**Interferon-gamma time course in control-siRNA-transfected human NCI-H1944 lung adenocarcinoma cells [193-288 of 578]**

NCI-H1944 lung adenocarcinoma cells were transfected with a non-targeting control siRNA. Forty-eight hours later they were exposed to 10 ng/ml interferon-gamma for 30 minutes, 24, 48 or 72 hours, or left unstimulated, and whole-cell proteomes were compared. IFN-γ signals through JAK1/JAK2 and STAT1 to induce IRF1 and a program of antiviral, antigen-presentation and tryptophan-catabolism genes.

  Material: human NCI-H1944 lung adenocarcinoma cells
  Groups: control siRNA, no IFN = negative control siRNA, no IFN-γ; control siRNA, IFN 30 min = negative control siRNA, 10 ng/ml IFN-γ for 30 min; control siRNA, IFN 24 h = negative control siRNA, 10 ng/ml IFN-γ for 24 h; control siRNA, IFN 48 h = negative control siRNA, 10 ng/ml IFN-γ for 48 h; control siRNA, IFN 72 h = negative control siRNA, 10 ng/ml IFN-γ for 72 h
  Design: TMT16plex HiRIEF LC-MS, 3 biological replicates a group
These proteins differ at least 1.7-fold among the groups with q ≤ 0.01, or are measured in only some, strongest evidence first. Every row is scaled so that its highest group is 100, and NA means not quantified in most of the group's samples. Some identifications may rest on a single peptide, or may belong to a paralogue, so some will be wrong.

  CDCA7 – Cell division cycle-associated protein 7; control siRNA, no IFN = 100, control siRNA, IFN 30 min = 99, control siRNA, IFN 24 h = 57, control siRNA, IFN 48 h = 48, control siRNA, IFN 72 h = 51
  SLC15A3 – Solute carrier family 15 member 3; control siRNA, no IFN = 46, control siRNA, IFN 30 min = 44, control siRNA, IFN 24 h = 84, control siRNA, IFN 48 h = 100, control siRNA, IFN 72 h = 92
  VGLL3 – Transcription cofactor vestigial-like protein 3; control siRNA, no IFN = 100, control siRNA, IFN 30 min = 99, control siRNA, IFN 24 h = 84, control siRNA, IFN 48 h = 38, control siRNA, IFN 72 h = 51
  EHD2 – EH domain-containing protein 2; control siRNA, no IFN = 100, control siRNA, IFN 30 min = 87, control siRNA, IFN 24 h = 62, control siRNA, IFN 48 h = 49, control siRNA, IFN 72 h = 51
  NUF2 – Kinetochore protein Nuf2; control siRNA, no IFN = 94, control siRNA, IFN 30 min = 100, control siRNA, IFN 24 h = 83, control siRNA, IFN 48 h = 72, control siRNA, IFN 72 h = 49
  VILL – Villin-like protein; control siRNA, no IFN = 100, control siRNA, IFN 30 min = 99, control siRNA, IFN 24 h = 83, control siRNA, IFN 48 h = 66, control siRNA, IFN 72 h = 43
  MSX2 – Homeobox protein MSX-2; control siRNA, no IFN = 49, control siRNA, IFN 30 min = 52, control siRNA, IFN 24 h = 83, control siRNA, IFN 48 h = 100, control siRNA, IFN 72 h = 99
  TMA7 – Translation machinery-associated protein 7; control siRNA, no IFN = 100, control siRNA, IFN 30 min = 100, control siRNA, IFN 24 h = 81, control siRNA, IFN 48 h = 43, control siRNA, IFN 72 h = 51
  RAD18 – E3 ubiquitin-protein ligase RAD18; control siRNA, no IFN = 100, control siRNA, IFN 30 min = 100, control siRNA, IFN 24 h = 92, control siRNA, IFN 48 h = 62, control siRNA, IFN 72 h = 49
  GTSE1 – G2 and S phase-expressed protein 1; control siRNA, no IFN = 99, control siRNA, IFN 30 min = 100, control siRNA, IFN 24 h = 87, control siRNA, IFN 48 h = 70, control siRNA, IFN 72 h = 53
  LARP6 – La-related protein 6; control siRNA, no IFN = 52, control siRNA, IFN 30 min = 53, control siRNA, IFN 24 h = 49, control siRNA, IFN 48 h = 94, control siRNA, IFN 72 h = 100
  THEMIS2 – Protein THEMIS2; control siRNA, no IFN = 49, control siRNA, IFN 30 min = 52, control siRNA, IFN 24 h = 99, control siRNA, IFN 48 h = 100, control siRNA, IFN 72 h = 86
  ZC3H6 – Zinc finger CCCH domain-containing protein 6; control siRNA, no IFN = 46, control siRNA, IFN 30 min = 44, control siRNA, IFN 24 h = 42, control siRNA, IFN 48 h = 66, control siRNA, IFN 72 h = 100
  DCDC2 – Doublecortin domain-containing protein 2; control siRNA, no IFN = 100, control siRNA, IFN 30 min = 97, control siRNA, IFN 24 h = 78, control siRNA, IFN 48 h = 47, control siRNA, IFN 72 h = 51
  DONSON – Protein downstream neighbor of Son; control siRNA, no IFN = 100, control siRNA, IFN 30 min = 98, control siRNA, IFN 24 h = 88, control siRNA, IFN 48 h = 59, control siRNA, IFN 72 h = 38
  NUB1 – NEDD8 ultimate buster 1; control siRNA, no IFN = 56, control siRNA, IFN 30 min = 54, control siRNA, IFN 24 h = 95, control siRNA, IFN 48 h = 100, control siRNA, IFN 72 h = 88
  TTK – Dual specificity protein kinase TTK; control siRNA, no IFN = 97, control siRNA, IFN 30 min = 100, control siRNA, IFN 24 h = 80, control siRNA, IFN 48 h = 64, control siRNA, IFN 72 h = 51
  TOP2A – DNA topoisomerase 2-alpha; control siRNA, no IFN = 95, control siRNA, IFN 30 min = 100, control siRNA, IFN 24 h = 83, control siRNA, IFN 48 h = 71, control siRNA, IFN 72 h = 52
  F2RL1 – Proteinase-activated receptor 2; control siRNA, no IFN = 100, control siRNA, IFN 30 min = 97, control siRNA, IFN 24 h = 67, control siRNA, IFN 48 h = 50, control siRNA, IFN 72 h = 41
  G2E3 – G2/M phase-specific E3 ubiquitin-protein ligase; control siRNA, no IFN = 100, control siRNA, IFN 30 min = 97, control siRNA, IFN 24 h = 57, control siRNA, IFN 48 h = 71, control siRNA, IFN 72 h = 54
  ALDH1L2 – Mitochondrial 10-formyltetrahydrofolate dehydrogenase; control siRNA, no IFN = 58, control siRNA, IFN 30 min = 55, control siRNA, IFN 24 h = 48, control siRNA, IFN 48 h = 75, control siRNA, IFN 72 h = 100
  MMP15 – Matrix metalloproteinase-15; control siRNA, no IFN = 97, control siRNA, IFN 30 min = 100, control siRNA, IFN 24 h = 64, control siRNA, IFN 48 h = 49, control siRNA, IFN 72 h = 67
  PLK1 – Serine/threonine-protein kinase PLK1; control siRNA, no IFN = 98, control siRNA, IFN 30 min = 100, control siRNA, IFN 24 h = 76, control siRNA, IFN 48 h = 70, control siRNA, IFN 72 h = 46
  ERN1 – Serine/threonine-protein kinase/endoribonuclease IRE1; control siRNA, no IFN = 58, control siRNA, IFN 30 min = 53, control siRNA, IFN 24 h = 55, control siRNA, IFN 48 h = 97, control siRNA, IFN 72 h = 100
  B2M – Beta-2-microglobulin; control siRNA, no IFN = 45, control siRNA, IFN 30 min = 45, control siRNA, IFN 24 h = 73, control siRNA, IFN 48 h = 91, control siRNA, IFN 72 h = 100
  FSTL1 – Follistatin-related protein 1; control siRNA, no IFN = 98, control siRNA, IFN 30 min = 100, control siRNA, IFN 24 h = 44, control siRNA, IFN 48 h = 52, control siRNA, IFN 72 h = 55
  SHROOM3 – Protein Shroom3; control siRNA, no IFN = 100, control siRNA, IFN 30 min = 94, control siRNA, IFN 24 h = 69, control siRNA, IFN 48 h = 52, control siRNA, IFN 72 h = 57
  LCN2 – Neutrophil gelatinase-associated lipocalin; control siRNA, no IFN = 76, control siRNA, IFN 30 min = 73, control siRNA, IFN 24 h = 42, control siRNA, IFN 48 h = 58, control siRNA, IFN 72 h = 100
  ASPM – Abnormal spindle-like microcephaly-associated protein; control siRNA, no IFN = 89, control siRNA, IFN 30 min = 100, control siRNA, IFN 24 h = 75, control siRNA, IFN 48 h = 62, control siRNA, IFN 72 h = 47
  FBXO17 – F-box only protein 17; control siRNA, no IFN = 89, control siRNA, IFN 30 min = 100, control siRNA, IFN 24 h = 80, control siRNA, IFN 48 h = 47, control siRNA, IFN 72 h = 46
  MAGEA12 – Melanoma-associated antigen 12; control siRNA, no IFN = 95, control siRNA, IFN 30 min = 100, control siRNA, IFN 24 h = 49, control siRNA, IFN 48 h = 54, control siRNA, IFN 72 h = 54
  RAD51AP1 – RAD51-associated protein 1; control siRNA, no IFN = 96, control siRNA, IFN 30 min = 100, control siRNA, IFN 24 h = 87, control siRNA, IFN 48 h = 62, control siRNA, IFN 72 h = 51
  DNMT1 – DNA (cytosine-5)-methyltransferase 1; control siRNA, no IFN = 96, control siRNA, IFN 30 min = 99, control siRNA, IFN 24 h = 100, control siRNA, IFN 48 h = 65, control siRNA, IFN 72 h = 55
  KIF11 – Kinesin-like protein KIF11; control siRNA, no IFN = 92, control siRNA, IFN 30 min = 100, control siRNA, IFN 24 h = 95, control siRNA, IFN 48 h = 85, control siRNA, IFN 72 h = 53
  ADAM12 – Disintegrin and metalloproteinase domain-containing protein 12; control siRNA, no IFN = 100, control siRNA, IFN 30 min = 92, control siRNA, IFN 24 h = 57, control siRNA, IFN 48 h = 46, control siRNA, IFN 72 h = 74
  SDC1 – Syndecan-1; control siRNA, no IFN = 100, control siRNA, IFN 30 min = 96, control siRNA, IFN 24 h = 63, control siRNA, IFN 48 h = 50, control siRNA, IFN 72 h = 66
  IFIT3 – Interferon-induced protein with tetratricopeptide repeats 3; control siRNA, no IFN = 52, control siRNA, IFN 30 min = 54, control siRNA, IFN 24 h = 100, control siRNA, IFN 48 h = 89, control siRNA, IFN 72 h = 84
  ANKRD52 – Serine/threonine-protein phosphatase 6 regulatory ankyrin repeat subunit C; control siRNA, no IFN = 99, control siRNA, IFN 30 min = 100, control siRNA, IFN 24 h = 78, control siRNA, IFN 48 h = 55, control siRNA, IFN 72 h = 50
  BAZ1A – Bromodomain adjacent to zinc finger domain protein 1A; control siRNA, no IFN = 67, control siRNA, IFN 30 min = 70, control siRNA, IFN 24 h = 100, control siRNA, IFN 48 h = 67, control siRNA, IFN 72 h = 52
  KIF18B – Kinesin-like protein KIF18B; control siRNA, no IFN = 90, control siRNA, IFN 30 min = 100, control siRNA, IFN 24 h = 74, control siRNA, IFN 48 h = 66, control siRNA, IFN 72 h = 46
  NFIX – Nuclear factor 1 X-type; control siRNA, no IFN = 40, control siRNA, IFN 30 min = 38, control siRNA, IFN 24 h = 52, control siRNA, IFN 48 h = 75, control siRNA, IFN 72 h = 100
  CYBRD1 – Plasma membrane ascorbate-dependent reductase CYBRD1; control siRNA, no IFN = 49, control siRNA, IFN 30 min = 47, control siRNA, IFN 24 h = 47, control siRNA, IFN 48 h = 53, control siRNA, IFN 72 h = 100
  PTPRS – Receptor-type tyrosine-protein phosphatase S; control siRNA, no IFN = 69, control siRNA, IFN 30 min = 65, control siRNA, IFN 24 h = 53, control siRNA, IFN 48 h = 69, control siRNA, IFN 72 h = 100
  RETREG1 – Reticulophagy regulator 1; control siRNA, no IFN = 51, control siRNA, IFN 30 min = 52, control siRNA, IFN 24 h = 55, control siRNA, IFN 48 h = 84, control siRNA, IFN 72 h = 100
  IGFBP1 – Insulin-like growth factor-binding protein 1; control siRNA, no IFN = 66, control siRNA, IFN 30 min = 65, control siRNA, IFN 24 h = 47, control siRNA, IFN 48 h = 78, control siRNA, IFN 72 h = 100
  UBA7 – Ubiquitin-like modifier-activating enzyme 7; control siRNA, no IFN = 54, control siRNA, IFN 30 min = 56, control siRNA, IFN 24 h = 92, control siRNA, IFN 48 h = 98, control siRNA, IFN 72 h = 100
  PRIM1 – DNA primase small subunit; control siRNA, no IFN = 96, control siRNA, IFN 30 min = 100, control siRNA, IFN 24 h = 97, control siRNA, IFN 48 h = 68, control siRNA, IFN 72 h = 55
  EPS8L3 – Epidermal growth factor receptor kinase substrate 8-like protein 3; control siRNA, no IFN = 100, control siRNA, IFN 30 min = 97, control siRNA, IFN 24 h = 83, control siRNA, IFN 48 h = 64, control siRNA, IFN 72 h = 53
  TMBIM6 – Bax inhibitor 1; control siRNA, no IFN = 59, control siRNA, IFN 30 min = 41, control siRNA, IFN 24 h = 37, control siRNA, IFN 48 h = 68, control siRNA, IFN 72 h = 100
  PSME2 – Proteasome activator complex subunit 2; control siRNA, no IFN = 57, control siRNA, IFN 30 min = 56, control siRNA, IFN 24 h = 81, control siRNA, IFN 48 h = 100, control siRNA, IFN 72 h = 96
  AHNAK2 – Protein AHNAK2; control siRNA, no IFN = 63, control siRNA, IFN 30 min = 60, control siRNA, IFN 24 h = 54, control siRNA, IFN 48 h = 74, control siRNA, IFN 72 h = 100
  BUB1B – Mitotic checkpoint serine/threonine-protein kinase BUB1 beta; control siRNA, no IFN = 100, control siRNA, IFN 30 min = 100, control siRNA, IFN 24 h = 87, control siRNA, IFN 48 h = 65, control siRNA, IFN 72 h = 53
  APOL1 – Apolipoprotein L1; control siRNA, no IFN = 47, control siRNA, IFN 30 min = 53, control siRNA, IFN 24 h = 100, control siRNA, IFN 48 h = 53, control siRNA, IFN 72 h = 43
  SLC16A6 – Monocarboxylate transporter 7; control siRNA, no IFN = 52, control siRNA, IFN 30 min = 49, control siRNA, IFN 24 h = 59, control siRNA, IFN 48 h = 67, control siRNA, IFN 72 h = 100
  CCDC71L – Coiled-coil domain-containing protein 71L; control siRNA, no IFN = 51, control siRNA, IFN 30 min = 48, control siRNA, IFN 24 h = 90, control siRNA, IFN 48 h = 100, control siRNA, IFN 72 h = 99
  CCPG1 – Cell cycle progression protein 1; control siRNA, no IFN = 57, control siRNA, IFN 30 min = 57, control siRNA, IFN 24 h = 55, control siRNA, IFN 48 h = 75, control siRNA, IFN 72 h = 100
  TSPAN6 – Tetraspanin-6; control siRNA, no IFN = 29, control siRNA, IFN 30 min = 35, control siRNA, IFN 24 h = 47, control siRNA, IFN 48 h = 62, control siRNA, IFN 72 h = 100
  CENPK – Centromere protein K; control siRNA, no IFN = 98, control siRNA, IFN 30 min = 100, control siRNA, IFN 24 h = 95, control siRNA, IFN 48 h = 66, control siRNA, IFN 72 h = 53
  FTH1 – Ferritin heavy chain; control siRNA, no IFN = 59, control siRNA, IFN 30 min = 54, control siRNA, IFN 24 h = 58, control siRNA, IFN 48 h = 70, control siRNA, IFN 72 h = 100
  PSME1 – Proteasome activator complex subunit 1; control siRNA, no IFN = 54, control siRNA, IFN 30 min = 54, control siRNA, IFN 24 h = 77, control siRNA, IFN 48 h = 98, control siRNA, IFN 72 h = 100
  MELTF – Melanotransferrin; control siRNA, no IFN = 50, control siRNA, IFN 30 min = 49, control siRNA, IFN 24 h = 51, control siRNA, IFN 48 h = 76, control siRNA, IFN 72 h = 100
  KPNA2 – Importin subunit alpha-1; control siRNA, no IFN = 96, control siRNA, IFN 30 min = 100, control siRNA, IFN 24 h = 94, control siRNA, IFN 48 h = 62, control siRNA, IFN 72 h = 54
  ABCA5 – Cholesterol transporter ABCA5; control siRNA, no IFN = 48, control siRNA, IFN 30 min = 49, control siRNA, IFN 24 h = 57, control siRNA, IFN 48 h = 100, control siRNA, IFN 72 h = 84
  FILIP1 – Filamin-A-interacting protein 1; control siRNA, no IFN = 97, control siRNA, IFN 30 min = 100, control siRNA, IFN 24 h = 70, control siRNA, IFN 48 h = 58, control siRNA, IFN 72 h = 53
  IGF2R – Cation-independent mannose-6-phosphate receptor; control siRNA, no IFN = 54, control siRNA, IFN 30 min = 52, control siRNA, IFN 24 h = 53, control siRNA, IFN 48 h = 65, control siRNA, IFN 72 h = 100
  KNL1 – Outer kinetochore KNL1 complex subunit KNL1; control siRNA, no IFN = 100, control siRNA, IFN 30 min = 99, control siRNA, IFN 24 h = 98, control siRNA, IFN 48 h = 69, control siRNA, IFN 72 h = 52
  DDX11 – ATP-dependent DNA helicase DDX11; control siRNA, no IFN = 91, control siRNA, IFN 30 min = 91, control siRNA, IFN 24 h = 100, control siRNA, IFN 48 h = 72, control siRNA, IFN 72 h = 53
  SDC4 – Syndecan-4; control siRNA, no IFN = 96, control siRNA, IFN 30 min = 88, control siRNA, IFN 24 h = 51, control siRNA, IFN 48 h = 71, control siRNA, IFN 72 h = 100
  RAB15 – Ras-related protein Rab-15; control siRNA, no IFN = 98, control siRNA, IFN 30 min = 100, control siRNA, IFN 24 h = 80, control siRNA, IFN 48 h = 65, control siRNA, IFN 72 h = 49
  CCDC14 – Coiled-coil domain-containing protein 14; control siRNA, no IFN = 90, control siRNA, IFN 30 min = 100, control siRNA, IFN 24 h = 86, control siRNA, IFN 48 h = 45, control siRNA, IFN 72 h = 51
  FDFT1 – Squalene synthase; control siRNA, no IFN = 100, control siRNA, IFN 30 min = 100, control siRNA, IFN 24 h = 87, control siRNA, IFN 48 h = 61, control siRNA, IFN 72 h = 55
  PBK – Lymphokine-activated killer T-cell-originated protein kinase; control siRNA, no IFN = 83, control siRNA, IFN 30 min = 88, control siRNA, IFN 24 h = 100, control siRNA, IFN 48 h = 79, control siRNA, IFN 72 h = 54
  SKA1 – SKA complex subunit 1; control siRNA, no IFN = 96, control siRNA, IFN 30 min = 100, control siRNA, IFN 24 h = 92, control siRNA, IFN 48 h = 83, control siRNA, IFN 72 h = 53
  FAM83A – Protein FAM83A; control siRNA, no IFN = 99, control siRNA, IFN 30 min = 100, control siRNA, IFN 24 h = 50, control siRNA, IFN 48 h = 66, control siRNA, IFN 72 h = 76
  CENPE – Centromere-associated protein E; control siRNA, no IFN = 97, control siRNA, IFN 30 min = 100, control siRNA, IFN 24 h = 72, control siRNA, IFN 48 h = 61, control siRNA, IFN 72 h = 50
  OGFR – Opioid growth factor receptor; control siRNA, no IFN = 49, control siRNA, IFN 30 min = 54, control siRNA, IFN 24 h = 82, control siRNA, IFN 48 h = 96, control siRNA, IFN 72 h = 100
  NDC80 – Kinetochore protein NDC80 homolog; control siRNA, no IFN = 96, control siRNA, IFN 30 min = 100, control siRNA, IFN 24 h = 88, control siRNA, IFN 48 h = 72, control siRNA, IFN 72 h = 54
  BRIP1 – Fanconi anemia group J protein; control siRNA, no IFN = 98, control siRNA, IFN 30 min = 97, control siRNA, IFN 24 h = 100, control siRNA, IFN 48 h = 66, control siRNA, IFN 72 h = 56
  IFI44 – Interferon-induced protein 44; control siRNA, no IFN = 51, control siRNA, IFN 30 min = 58, control siRNA, IFN 24 h = 89, control siRNA, IFN 48 h = 95, control siRNA, IFN 72 h = 100
  BUB1 – Mitotic checkpoint serine/threonine-protein kinase BUB1; control siRNA, no IFN = 93, control siRNA, IFN 30 min = 100, control siRNA, IFN 24 h = 82, control siRNA, IFN 48 h = 67, control siRNA, IFN 72 h = 51
  CD47 – Leukocyte surface antigen CD47; control siRNA, no IFN = 56, control siRNA, IFN 30 min = 52, control siRNA, IFN 24 h = 89, control siRNA, IFN 48 h = 96, control siRNA, IFN 72 h = 100
  SLC22A4 – Solute carrier family 22 member 4; control siRNA, no IFN = 47, control siRNA, IFN 30 min = 51, control siRNA, IFN 24 h = 44, control siRNA, IFN 48 h = 64, control siRNA, IFN 72 h = 100
  SCARA5 – Scavenger receptor class A member 5; control siRNA, no IFN = 54, control siRNA, IFN 30 min = 47, control siRNA, IFN 24 h = 37, control siRNA, IFN 48 h = 45, control siRNA, IFN 72 h = 100
  E2F8 – Transcription factor E2F8; control siRNA, no IFN = 78, control siRNA, IFN 30 min = 92, control siRNA, IFN 24 h = 100, control siRNA, IFN 48 h = 56, control siRNA, IFN 72 h = 44
  ADGRG6 – Adhesion G-protein coupled receptor G6; control siRNA, no IFN = 100, control siRNA, IFN 30 min = 94, control siRNA, IFN 24 h = 63, control siRNA, IFN 48 h = 45, control siRNA, IFN 72 h = 52
  GTF2I – General transcription factor II-I; control siRNA, no IFN = 98, control siRNA, IFN 30 min = 100, control siRNA, IFN 24 h = 98, control siRNA, IFN 48 h = 70, control siRNA, IFN 72 h = 57
  CYREN – Cell cycle regulator of non-homologous end joining; control siRNA, no IFN = 100, control siRNA, IFN 30 min = 100, control siRNA, IFN 24 h = 62, control siRNA, IFN 48 h = 48, control siRNA, IFN 72 h = 60
  EMC9 – ER membrane protein complex subunit 9; control siRNA, no IFN = 79, control siRNA, IFN 30 min = 100, control siRNA, IFN 24 h = 64, control siRNA, IFN 48 h = 59, control siRNA, IFN 72 h = 43
  TIMP3 – Metalloproteinase inhibitor 3; control siRNA, no IFN = 84, control siRNA, IFN 30 min = 100, control siRNA, IFN 24 h = 44, control siRNA, IFN 48 h = 45, control siRNA, IFN 72 h = 36
  CDCA8 – Borealin; control siRNA, no IFN = 97, control siRNA, IFN 30 min = 100, control siRNA, IFN 24 h = 82, control siRNA, IFN 48 h = 73, control siRNA, IFN 72 h = 52
  TCF7 – Transcription factor 7; control siRNA, no IFN = 92, control siRNA, IFN 30 min = 100, control siRNA, IFN 24 h = 66, control siRNA, IFN 48 h = 41, control siRNA, IFN 72 h = 47
  SLC6A9 – Sodium- and chloride-dependent glycine transporter 1; control siRNA, no IFN = 50, control siRNA, IFN 30 min = 52, control siRNA, IFN 24 h = 50, control siRNA, IFN 48 h = 72, control siRNA, IFN 72 h = 100
  TPX2 – Targeting protein for Xklp2; control siRNA, no IFN = 95, control siRNA, IFN 30 min = 100, control siRNA, IFN 24 h = 80, control siRNA, IFN 48 h = 82, control siRNA, IFN 72 h = 51
  MASTL – Serine/threonine-protein kinase greatwall; control siRNA, no IFN = 88, control siRNA, IFN 30 min = 92, control siRNA, IFN 24 h = 100, control siRNA, IFN 48 h = 73, control siRNA, IFN 72 h = 55
  SLC7A2 – Cationic amino acid transporter 2; control siRNA, no IFN = 56, control siRNA, IFN 30 min = 53, control siRNA, IFN 24 h = 51, control siRNA, IFN 48 h = 91, control siRNA, IFN 72 h = 100
  RBCK1 – RanBP-type and C3HC4-type zinc finger-containing protein 1; control siRNA, no IFN = 55, control siRNA, IFN 30 min = 57, control siRNA, IFN 24 h = 75, control siRNA, IFN 48 h = 97, control siRNA, IFN 72 h = 100